== Polar metabolites in Xenopus tropicalis tadpole tails during the first day of regeneration (HILIC, positive mode) ==

Tails of stage 41-43 Xenopus tropicalis tadpoles were amputated. The 250 µm of tissue just anterior to the wound, together with any regenerating tissue, was collected immediately, 3 hours and 24 hours after amputation. The posterior 500 µm of uninjured tails was collected as a reference. Tadpoles can fully regrow their tail at this stage, and the first day covers wound closure and the start of new tissue growth.

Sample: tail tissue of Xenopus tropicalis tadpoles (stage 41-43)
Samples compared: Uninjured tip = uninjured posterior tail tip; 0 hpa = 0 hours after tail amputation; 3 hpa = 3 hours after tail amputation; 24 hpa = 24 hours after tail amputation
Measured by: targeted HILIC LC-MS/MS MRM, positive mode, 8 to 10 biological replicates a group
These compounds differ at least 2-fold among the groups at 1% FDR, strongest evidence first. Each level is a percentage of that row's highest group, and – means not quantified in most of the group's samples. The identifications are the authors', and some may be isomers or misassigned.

Creatine; Uninjured tip = 8, 0 hpa = 100, 3 hpa = 93, 24 hpa = 73
Inosine; Uninjured tip = 16, 0 hpa = 98, 3 hpa = 58, 24 hpa = 100
Hydroxyproline; Uninjured tip = 29, 0 hpa = 100, 3 hpa = 93, 24 hpa = 94
Alanine; Uninjured tip = 33, 0 hpa = 89, 3 hpa = 100, 24 hpa = 93
Dimethylarginine; Uninjured tip = 34, 0 hpa = 73, 3 hpa = 82, 24 hpa = 100
Carnosine; Uninjured tip = 34, 0 hpa = 100, 3 hpa = 74, 24 hpa = 82
Glycerophosphocholine; Uninjured tip = 66, 0 hpa = 43, 3 hpa = 55, 24 hpa = 100
Tryptophan; Uninjured tip = 50, 0 hpa = 100, 3 hpa = 73, 24 hpa = 49
1-Methyladenosine; Uninjured tip = 40, 0 hpa = 40, 3 hpa = 43, 24 hpa = 100

Creatine and carnosine, both abundant in skeletal muscle, are far lower in the uninjured tip than in the amputation-site samples. The tip is a different part of the tail, mostly fin and less muscle, so differences between it and the other groups reflect tissue makeup as well as injury. Glycerophosphocholine and 1-methyladenosine are highest at 24 hours after amputation.